Title: Whole-forepaw proteome of wild-type and collagen VII hypomorphic (RDEB) mice at birth, 3–4 weeks and 10 weeks [1-117 of 1413]

Recessive dystrophic epidermolysis bullosa (RDEB) is a blistering disease caused by loss of collagen VII, the protein of the anchoring fibrils that attach the epidermis to the dermis. Mice with strongly reduced collagen VII reproduce the disease, including progressive scarring of the forepaws that fuses the digits into mitten-like deformities. Whole forepaws from wild-type and RDEB mice were collected at birth, at 3–4 weeks and at 10 weeks, covering early injury through late fibrosis.

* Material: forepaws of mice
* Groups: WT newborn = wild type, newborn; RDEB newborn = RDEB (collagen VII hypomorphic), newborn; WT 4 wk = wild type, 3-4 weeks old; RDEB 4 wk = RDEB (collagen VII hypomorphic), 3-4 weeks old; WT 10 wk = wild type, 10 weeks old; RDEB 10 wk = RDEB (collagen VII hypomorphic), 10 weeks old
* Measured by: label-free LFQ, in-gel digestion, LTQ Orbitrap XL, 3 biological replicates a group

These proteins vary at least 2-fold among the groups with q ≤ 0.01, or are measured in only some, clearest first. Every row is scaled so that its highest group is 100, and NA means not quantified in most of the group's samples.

* Afp Alpha-fetoprotein; WT newborn = 70, RDEB newborn = 100, WT 4 wk = <1, RDEB 4 wk = <1, WT 10 wk = <1, RDEB 10 wk = <1
* Krt9 Keratin, type I cytoskeletal 9; WT newborn = <1, RDEB newborn = <1, WT 4 wk = 100, RDEB 4 wk = 14, WT 10 wk = 77, RDEB 10 wk = 3
* Matn1 Matrilin-1; WT newborn = 100, RDEB newborn = 86, WT 4 wk = 3, RDEB 4 wk = 5, WT 10 wk = <1, RDEB 10 wk = <1
* Matn4 Matrilin-4; WT newborn = 100, RDEB newborn = 92, WT 4 wk = 17, RDEB 4 wk = 20, WT 10 wk = <1, RDEB 10 wk = <1
* Krt24 Keratin, type I cytoskeletal 24; WT newborn = <1, RDEB newborn = <1, WT 4 wk = 39, RDEB 4 wk = 4, WT 10 wk = 100, RDEB 10 wk = 8
* Krt2 Keratin, type II cytoskeletal 2 epidermal; WT newborn = <1, RDEB newborn = <1, WT 4 wk = 37, RDEB 4 wk = 14, WT 10 wk = 100, RDEB 10 wk = 2
* Mug1 Murinoglobulin-1; WT newborn = <1, RDEB newborn = <1, WT 4 wk = <1, RDEB 4 wk = 1, WT 10 wk = 84, RDEB 10 wk = 100
* Hpx Hemopexin; WT newborn = <1, RDEB newborn = <1, WT 4 wk = 18, RDEB 4 wk = 43, WT 10 wk = 58, RDEB 10 wk = 100
* Mb Myoglobin; WT newborn = <1, RDEB newborn = <1, WT 4 wk = 8, RDEB 4 wk = 6, WT 10 wk = 100, RDEB 10 wk = 55
* Aldh3a1 Aldehyde dehydrogenase, dimeric NADP-preferring; WT newborn = 1, RDEB newborn = <1, WT 4 wk = 17, RDEB 4 wk = 12, WT 10 wk = 100, RDEB 10 wk = 42
* Krt75 Keratin, type II cytoskeletal 75; WT newborn = 2, RDEB newborn = 1, WT 4 wk = 48, RDEB 4 wk = 70, WT 10 wk = 100, RDEB 10 wk = 28
* P3h1 Prolyl 3-hydroxylase 1; WT newborn = 100, RDEB newborn = 100, WT 4 wk = 67, RDEB 4 wk = 63, WT 10 wk = 1, RDEB 10 wk = 5
* Myh1 Myosin-1; WT newborn = <1, RDEB newborn = 2, WT 4 wk = 23, RDEB 4 wk = 22, WT 10 wk = 100, RDEB 10 wk = 57
* Myh2 Myosin-2; WT newborn = 2, RDEB newborn = 2, WT 4 wk = 21, RDEB 4 wk = 17, WT 10 wk = 100, RDEB 10 wk = 39
* Serpina3k Serine (or cysteine) peptidase inhibitor, clade A, member 3K; WT newborn = 1, RDEB newborn = 2, WT 4 wk = 1, RDEB 4 wk = 1, WT 10 wk = 100, RDEB 10 wk = 37
* Col11a2 Collagen alpha-2(XI) chain; WT newborn = 87, RDEB newborn = 100, WT 4 wk = 22, RDEB 4 wk = 22, WT 10 wk = 4, RDEB 10 wk = 2
* Ces1c Carboxylesterase 1C; WT newborn = 2, RDEB newborn = 4, WT 4 wk = 39, RDEB 4 wk = 25, WT 10 wk = 100, RDEB 10 wk = 86
* Rptn Repetin; WT newborn = <1, RDEB newborn = <1, WT 4 wk = <1, RDEB 4 wk = 18, WT 10 wk = 25, RDEB 10 wk = 100
* Matn3 Matrilin-3; WT newborn = 65, RDEB newborn = 100, WT 4 wk = 25, RDEB 4 wk = 27, WT 10 wk = 2, RDEB 10 wk = 2
* Mbp Myelin basic protein; WT newborn = 2, RDEB newborn = 2, WT 4 wk = 26, RDEB 4 wk = 40, WT 10 wk = 100, RDEB 10 wk = 94
* Plod2 Procollagen-lysine,2-oxoglutarate 5-dioxygenase 2; WT newborn = 92, RDEB newborn = 100, WT 4 wk = 50, RDEB 4 wk = 34, WT 10 wk = 1, RDEB 10 wk = NA
* Serpina1e Alpha-1-antitrypsin 1-5; WT newborn = 9, RDEB newborn = 8, WT 4 wk = <1, RDEB 4 wk = NA, WT 10 wk = 100, RDEB 10 wk = 3
* P4ha1 Prolyl 4-hydroxylase subunit alpha-1; WT newborn = 87, RDEB newborn = 84, WT 4 wk = 100, RDEB 4 wk = 58, WT 10 wk = 4, RDEB 10 wk = 3
* Gda Guanine deaminase; WT newborn = <1, RDEB newborn = 2, WT 4 wk = 13, RDEB 4 wk = 16, WT 10 wk = 52, RDEB 10 wk = 100
* Crtap Cartilage-associated protein; WT newborn = 100, RDEB newborn = 58, WT 4 wk = 50, RDEB 4 wk = 54, WT 10 wk = 3, RDEB 10 wk = 4
* Myl4 Myosin, light polypeptide 4; WT newborn = 59, RDEB newborn = 100, WT 4 wk = 6, RDEB 4 wk = 10, WT 10 wk = 2, RDEB 10 wk = 1
* Chi3l1 Chitinase-3-like protein 1; WT newborn = 4, RDEB newborn = 4, WT 4 wk = 2, RDEB 4 wk = 40, WT 10 wk = 4, RDEB 10 wk = 100
* Gbp2 Guanylate-binding protein 2; WT newborn = <1, RDEB newborn = 1, WT 4 wk = 3, RDEB 4 wk = 9, WT 10 wk = 8, RDEB 10 wk = 100
* Hspb6 Heat shock protein beta-6; WT newborn = <1, RDEB newborn = 1, WT 4 wk = 16, RDEB 4 wk = 5, WT 10 wk = 100, RDEB 10 wk = 26
* Pcolce Procollagen C-endopeptidase enhancer 1; WT newborn = 29, RDEB newborn = 40, WT 4 wk = 100, RDEB 4 wk = 70, WT 10 wk = 5, RDEB 10 wk = 3
* Col7a1 Collagen alpha-1(VII) chain; WT newborn = 29, RDEB newborn = 1, WT 4 wk = 100, RDEB 4 wk = <1, WT 10 wk = 86, RDEB 10 wk = 1
* Mgll Monoglyceride lipase; WT newborn = <1, RDEB newborn = 1, WT 4 wk = 36, RDEB 4 wk = 25, WT 10 wk = 100, RDEB 10 wk = 50
* Col14a1 Collagen alpha-1(XIV) chain; WT newborn = 100, RDEB newborn = 95, WT 4 wk = 77, RDEB 4 wk = 61, WT 10 wk = 5, RDEB 10 wk = 7
* Prelp Prolargin; WT newborn = 7, RDEB newborn = 5, WT 4 wk = 29, RDEB 4 wk = 20, WT 10 wk = 100, RDEB 10 wk = 87
* P3h3 Prolyl 3-hydroxylase 3; WT newborn = 100, RDEB newborn = 92, WT 4 wk = 64, RDEB 4 wk = 54, WT 10 wk = 2, RDEB 10 wk = 5
* Krtap19-5 Keratin-associated protein 19-5; WT newborn = <1, RDEB newborn = NA, WT 4 wk = 100, RDEB 4 wk = 19, WT 10 wk = 68, RDEB 10 wk = 15
* P4ha2 Prolyl 4-hydroxylase subunit alpha-2; WT newborn = 100, RDEB newborn = 81, WT 4 wk = 72, RDEB 4 wk = 40, WT 10 wk = 4, RDEB 10 wk = 6
* Cilp2 Cartilage intermediate layer protein 2; WT newborn = 1, RDEB newborn = NA, WT 4 wk = 95, RDEB 4 wk = 98, WT 10 wk = 100, RDEB 10 wk = 82
* AW551984 von Willebrand factor A domain-containing protein 5A; WT newborn = 60, RDEB newborn = 100, WT 4 wk = 2, RDEB 4 wk = 2, WT 10 wk = NA, RDEB 10 wk = NA
* H2-D1 H-2 class I histocompatibility antigen, D-B alpha chain; WT newborn = 3, RDEB newborn = 4, WT 4 wk = 13, RDEB 4 wk = 49, WT 10 wk = 13, RDEB 10 wk = 100
* Angptl7 Angiopoietin-related protein 7; WT newborn = NA, RDEB newborn = <1, WT 4 wk = 3, RDEB 4 wk = 3, WT 10 wk = 82, RDEB 10 wk = 100
* Phospho1 Phosphoethanolamine/phosphocholine phosphatase; WT newborn = 10, RDEB newborn = 21, WT 4 wk = 100, RDEB 4 wk = 57, WT 10 wk = 11, RDEB 10 wk = 3
* Arg1 Arginase-1; WT newborn = 2, RDEB newborn = NA, WT 4 wk = 3, RDEB 4 wk = 16, WT 10 wk = 21, RDEB 10 wk = 100
* Ighg1 Immunoglobulin heavy constant gamma 1 (G1m marker); WT newborn = <1, RDEB newborn = 2, WT 4 wk = 28, RDEB 4 wk = 28, WT 10 wk = 14, RDEB 10 wk = 100
* Ca1 Carbonic anhydrase 1; WT newborn = 1, RDEB newborn = 2, WT 4 wk = 7, RDEB 4 wk = 19, WT 10 wk = 25, RDEB 10 wk = 100
* Acsl5 Long-chain-fatty-acid--CoA ligase 5; WT newborn = 4, RDEB newborn = 1, WT 4 wk = 73, RDEB 4 wk = 32, WT 10 wk = 100, RDEB 10 wk = 19
* Apoa2 Apolipoprotein A-II; WT newborn = 2, RDEB newborn = 1, WT 4 wk = 28, RDEB 4 wk = 4, WT 10 wk = 100, RDEB 10 wk = 60
* Myh3 Myosin-3; WT newborn = 67, RDEB newborn = 100, WT 4 wk = 6, RDEB 4 wk = 8, WT 10 wk = 6, RDEB 10 wk = 5
* Prx Periaxin; WT newborn = 3, RDEB newborn = 2, WT 4 wk = 20, RDEB 4 wk = 16, WT 10 wk = 99, RDEB 10 wk = 100
* Cilp Cartilage intermediate layer protein 1; WT newborn = 3, RDEB newborn = 3, WT 4 wk = 2, RDEB 4 wk = 3, WT 10 wk = 100, RDEB 10 wk = 82
* Krt90 Keratin 90; WT newborn = 4, RDEB newborn = 4, WT 4 wk = 20, RDEB 4 wk = 19, WT 10 wk = 100, RDEB 10 wk = 36
* Myh11 Myosin-11; WT newborn = 9, RDEB newborn = 7, WT 4 wk = 44, RDEB 4 wk = 40, WT 10 wk = 85, RDEB 10 wk = 100
* Atox1 Copper transport protein ATOX1; WT newborn = 21, RDEB newborn = 3, WT 4 wk = 17, RDEB 4 wk = 2, WT 10 wk = 100, RDEB 10 wk = 62
* Krt6b Keratin, type II cytoskeletal 6B; WT newborn = <1, RDEB newborn = 2, WT 4 wk = 4, RDEB 4 wk = 34, WT 10 wk = 17, RDEB 10 wk = 100
* Gpd1 Glycerol-3-phosphate dehydrogenase [NAD(+)], cytoplasmic; WT newborn = 4, RDEB newborn = 6, WT 4 wk = 51, RDEB 4 wk = 36, WT 10 wk = 100, RDEB 10 wk = 76
* Chadl Chondroadherin-like protein; WT newborn = 100, RDEB newborn = 47, WT 4 wk = 9, RDEB 4 wk = 8, WT 10 wk = 1, RDEB 10 wk = 3
* Serpinf1 Pigment epithelium-derived factor; WT newborn = 20, RDEB newborn = 19, WT 4 wk = 100, RDEB 4 wk = 49, WT 10 wk = 14, RDEB 10 wk = 7
* Serpina1c Alpha-1-antitrypsin 1-3; WT newborn = 6, RDEB newborn = 5, WT 4 wk = 18, RDEB 4 wk = 11, WT 10 wk = 100, RDEB 10 wk = 51
* Itih4 Inter alpha-trypsin inhibitor, heavy chain 4; WT newborn = 2, RDEB newborn = 4, WT 4 wk = 30, RDEB 4 wk = 31, WT 10 wk = 18, RDEB 10 wk = 100
* Basp1 Brain acid soluble protein 1; WT newborn = 61, RDEB newborn = 100, WT 4 wk = 2, RDEB 4 wk = 26, WT 10 wk = 12, RDEB 10 wk = 27
* Krt16 Keratin, type I cytoskeletal 16; WT newborn = 1, RDEB newborn = 3, WT 4 wk = 6, RDEB 4 wk = 37, WT 10 wk = 15, RDEB 10 wk = 100
* Krt79 Keratin, type II cytoskeletal 79; WT newborn = 9, RDEB newborn = 8, WT 4 wk = 40, RDEB 4 wk = 70, WT 10 wk = 79, RDEB 10 wk = 100
* Islr Immunoglobulin superfamily containing leucine-rich repeat protein; WT newborn = 100, RDEB newborn = 80, WT 4 wk = 41, RDEB 4 wk = 30, WT 10 wk = 8, RDEB 10 wk = 6
* Plod1 Procollagen-lysine,2-oxoglutarate 5-dioxygenase 1; WT newborn = 82, RDEB newborn = 100, WT 4 wk = 70, RDEB 4 wk = 54, WT 10 wk = 2, RDEB 10 wk = 7
* Entpd2 Ectonucleoside triphosphate diphosphohydrolase 2; WT newborn = 3, RDEB newborn = 5, WT 4 wk = 48, RDEB 4 wk = 25, WT 10 wk = 100, RDEB 10 wk = 79
* C4b Complement C4-B; WT newborn = 1, RDEB newborn = 1, WT 4 wk = 3, RDEB 4 wk = 8, WT 10 wk = 33, RDEB 10 wk = 100
* Hapln1 Hyaluronan and proteoglycan link protein 1; WT newborn = 100, RDEB newborn = 85, WT 4 wk = 27, RDEB 4 wk = 35, WT 10 wk = 9, RDEB 10 wk = 6
* Krtap13-1 Keratin-associated protein; WT newborn = 3, RDEB newborn = 3, WT 4 wk = 77, RDEB 4 wk = 100, WT 10 wk = 23, RDEB 10 wk = 7
* Pycr1 Pyrroline-5-carboxylate reductase 1, mitochondrial; WT newborn = 49, RDEB newborn = 31, WT 4 wk = 100, RDEB 4 wk = 46, WT 10 wk = 7, RDEB 10 wk = 4
* Krt6a Keratin, type II cytoskeletal 6A; WT newborn = 1, RDEB newborn = 3, WT 4 wk = 11, RDEB 4 wk = 29, WT 10 wk = 24, RDEB 10 wk = 100
* Gc Vitamin D-binding protein; WT newborn = 4, RDEB newborn = 6, WT 4 wk = 52, RDEB 4 wk = 25, WT 10 wk = 61, RDEB 10 wk = 100
* Plod3 Multifunctional procollagen lysine hydroxylase and glycosyltransferase LH3; WT newborn = 100, RDEB newborn = 80, WT 4 wk = 33, RDEB 4 wk = 23, WT 10 wk = 4, RDEB 10 wk = 6
* Krt42 Keratin, type I cytoskeletal 42; WT newborn = 5, RDEB newborn = 7, WT 4 wk = 22, RDEB 4 wk = 21, WT 10 wk = 100, RDEB 10 wk = 59
* Obp1b Odorant-binding protein 1b; WT newborn = 1, RDEB newborn = 2, WT 4 wk = 35, RDEB 4 wk = 18, WT 10 wk = 35, RDEB 10 wk = 100
* Stfa3 Stefin-3; WT newborn = 95, RDEB newborn = 100, WT 4 wk = 6, RDEB 4 wk = 99, WT 10 wk = <1, RDEB 10 wk = 10
* Krt28 Keratin, type I cytoskeletal 28; WT newborn = 4, RDEB newborn = 4, WT 4 wk = 3, RDEB 4 wk = 100, WT 10 wk = 94, RDEB 10 wk = 13
* Mpz Myelin protein P0; WT newborn = 7, RDEB newborn = 7, WT 4 wk = 65, RDEB 4 wk = 46, WT 10 wk = 100, RDEB 10 wk = 81
* Aox4 Aldehyde oxidase 4; WT newborn = 100, RDEB newborn = 81, WT 4 wk = <1, RDEB 4 wk = 1, WT 10 wk = 4, RDEB 10 wk = 2
* Itgb2 Integrin beta-2; WT newborn = 3, RDEB newborn = 8, WT 4 wk = 7, RDEB 4 wk = 71, WT 10 wk = 19, RDEB 10 wk = 100
* Atp1b1 Sodium/potassium-transporting ATPase subunit beta-1; WT newborn = 4, RDEB newborn = 6, WT 4 wk = 25, RDEB 4 wk = 16, WT 10 wk = 100, RDEB 10 wk = 50
* Gpx3 Glutathione peroxidase 3; WT newborn = 8, RDEB newborn = 7, WT 4 wk = 21, RDEB 4 wk = 18, WT 10 wk = 82, RDEB 10 wk = 100
* H2-K1 H-2 class I histocompatibility antigen, K-B alpha chain; WT newborn = 3, RDEB newborn = NA, WT 4 wk = 6, RDEB 4 wk = 64, WT 10 wk = 6, RDEB 10 wk = 100
* Myh4 Myosin-4; WT newborn = 1, RDEB newborn = 2, WT 4 wk = 21, RDEB 4 wk = 23, WT 10 wk = 100, RDEB 10 wk = 50
* Myoz3 Myozenin-3; WT newborn = 2, RDEB newborn = 3, WT 4 wk = 6, RDEB 4 wk = 3, WT 10 wk = 100, RDEB 10 wk = 13
* Ssrp1 FACT complex subunit SSRP1; WT newborn = 100, RDEB newborn = 99, WT 4 wk = 51, RDEB 4 wk = 45, WT 10 wk = 11, RDEB 10 wk = 24
* Loricrin Loricrin; WT newborn = 68, RDEB newborn = 100, WT 4 wk = 2, RDEB 4 wk = 11, WT 10 wk = 24, RDEB 10 wk = 5
* Mest Mesoderm-specific transcript protein; WT newborn = 100, RDEB newborn = 72, WT 4 wk = 9, RDEB 4 wk = 4, WT 10 wk = NA, RDEB 10 wk = NA
* Thbs1 Thrombospondin-1; WT newborn = 93, RDEB newborn = 100, WT 4 wk = 38, RDEB 4 wk = 53, WT 10 wk = 10, RDEB 10 wk = 22
* Dcn Decorin; WT newborn = 12, RDEB newborn = 14, WT 4 wk = 39, RDEB 4 wk = 30, WT 10 wk = 100, RDEB 10 wk = 79
* Xdh Xanthine dehydrogenase/oxidase; WT newborn = 5, RDEB newborn = 6, WT 4 wk = 11, RDEB 4 wk = 31, WT 10 wk = 48, RDEB 10 wk = 100
* Serpinb3d Serine (Or cysteine) peptidase inhibitor, clade B (Ovalbumin), member 3D; WT newborn = NA, RDEB newborn = 2, WT 4 wk = NA, RDEB 4 wk = 2, WT 10 wk = <1, RDEB 10 wk = 100
* Cnn1 Calponin-1; WT newborn = 3, RDEB newborn = 2, WT 4 wk = 26, RDEB 4 wk = 4, WT 10 wk = 100, RDEB 10 wk = 81
* Lamb2 Laminin subunit beta-2; WT newborn = 11, RDEB newborn = 15, WT 4 wk = 35, RDEB 4 wk = 31, WT 10 wk = 100, RDEB 10 wk = 88
* Dusp14 Dual specificity protein phosphatase 14; WT newborn = 4, RDEB newborn = 3, WT 4 wk = 66, RDEB 4 wk = 100, WT 10 wk = 51, RDEB 10 wk = 20
* Ighm Immunoglobulin heavy constant mu; WT newborn = NA, RDEB newborn = NA, WT 4 wk = 2, RDEB 4 wk = 2, WT 10 wk = 65, RDEB 10 wk = 100
* Man2a1 Alpha-mannosidase 2; WT newborn = 100, RDEB newborn = 97, WT 4 wk = 53, RDEB 4 wk = 73, WT 10 wk = 8, RDEB 10 wk = 34
* Hmgn2 Non-histone chromosomal protein HMG-17; WT newborn = 2, RDEB newborn = 9, WT 4 wk = 38, RDEB 4 wk = 100, WT 10 wk = 24, RDEB 10 wk = 67
* Fkbp7 Peptidyl-prolyl cis-trans isomerase FKBP7; WT newborn = 51, RDEB newborn = 41, WT 4 wk = 100, RDEB 4 wk = 53, WT 10 wk = 7, RDEB 10 wk = 9
* Igf2r Cation-independent mannose-6-phosphate receptor; WT newborn = 100, RDEB newborn = 80, WT 4 wk = 8, RDEB 4 wk = 19, WT 10 wk = 4, RDEB 10 wk = 3
* Casq2 Calsequestrin-2; WT newborn = 47, RDEB newborn = 100, WT 4 wk = 21, RDEB 4 wk = 13, WT 10 wk = 3, RDEB 10 wk = 3
* Aoc3 Amine oxidase [copper-containing] 3; WT newborn = 11, RDEB newborn = 14, WT 4 wk = 38, RDEB 4 wk = 44, WT 10 wk = 100, RDEB 10 wk = 72
* Tmsb4x Thymosin beta-4; WT newborn = NA, RDEB newborn = 2, WT 4 wk = 79, RDEB 4 wk = 91, WT 10 wk = 100, RDEB 10 wk = 72
* Far2 Fatty acyl-CoA reductase 2; WT newborn = 2, RDEB newborn = NA, WT 4 wk = 100, RDEB 4 wk = 79, WT 10 wk = 90, RDEB 10 wk = 21
* Acyp2 Acylphosphatase-2; WT newborn = NA, RDEB newborn = 3, WT 4 wk = 11, RDEB 4 wk = 9, WT 10 wk = 100, RDEB 10 wk = 38
* Igf2 Insulin-like growth factor 2; WT newborn = 100, RDEB newborn = 74, WT 4 wk = 5, RDEB 4 wk = 5, WT 10 wk = NA, RDEB 10 wk = NA
* Serpina1d Alpha-1-antitrypsin 1-4; WT newborn = 14, RDEB newborn = 10, WT 4 wk = 13, RDEB 4 wk = 15, WT 10 wk = 100, RDEB 10 wk = 85
* Tagln Transgelin; WT newborn = 15, RDEB newborn = 10, WT 4 wk = 24, RDEB 4 wk = 33, WT 10 wk = 99, RDEB 10 wk = 100
* Chil3 Chitinase-like protein 3; WT newborn = 5, RDEB newborn = 8, WT 4 wk = 3, RDEB 4 wk = 22, WT 10 wk = 46, RDEB 10 wk = 100
* Papss2 Bifunctional 3'-phosphoadenosine 5'-phosphosulfate synthase 2; WT newborn = 100, RDEB newborn = 91, WT 4 wk = 58, RDEB 4 wk = 23, WT 10 wk = 10, RDEB 10 wk = 14
* Serpinb3c Serpin B10; WT newborn = 100, RDEB newborn = 48, WT 4 wk = 4, RDEB 4 wk = 13, WT 10 wk = 11, RDEB 10 wk = 10
* Atp1a2 Sodium/potassium-transporting ATPase subunit alpha-2; WT newborn = 3, RDEB newborn = 4, WT 4 wk = 20, RDEB 4 wk = 12, WT 10 wk = 100, RDEB 10 wk = 54
* Pvalb Parvalbumin alpha; WT newborn = 2, RDEB newborn = 3, WT 4 wk = 15, RDEB 4 wk = 19, WT 10 wk = 100, RDEB 10 wk = 46
* Nqo1 NAD(P)H dehydrogenase [quinone] 1; WT newborn = 13, RDEB newborn = 11, WT 4 wk = 50, RDEB 4 wk = 24, WT 10 wk = 59, RDEB 10 wk = 100
* Rcn1 Reticulocalbin-1; WT newborn = 100, RDEB newborn = 67, WT 4 wk = 69, RDEB 4 wk = 55, WT 10 wk = 7, RDEB 10 wk = 7
* Igkc Immunoglobulin kappa constant; WT newborn = 3, RDEB newborn = 7, WT 4 wk = 9, RDEB 4 wk = 19, WT 10 wk = 10, RDEB 10 wk = 100
* Steap3 Metalloreductase STEAP3; WT newborn = 8, RDEB newborn = 14, WT 4 wk = 100, RDEB 4 wk = 89, WT 10 wk = 68, RDEB 10 wk = 51
* Krt14 Keratin, type I cytoskeletal 14; WT newborn = 10, RDEB newborn = 17, WT 4 wk = 17, RDEB 4 wk = 39, WT 10 wk = 52, RDEB 10 wk = 100

Collagen VII is sharply reduced in RDEB paws at every age, which confirms the genotype. Cartilage matrix proteins such as the matrilins and collagen XI, along with alpha-fetoprotein, are highest in newborn paws, reflecting the growing skeleton and fetal serum. The interferon-induced Gbp2 and the inflammation-associated Chi3l1 peak in 10-week RDEB paws, while palmar keratins such as Krt9 are much lower in RDEB than in wild-type paws at 3–4 and 10 weeks. Whole paws include bone, cartilage, muscle, nerve and blood, so differences between ages partly reflect shifts in tissue makeup.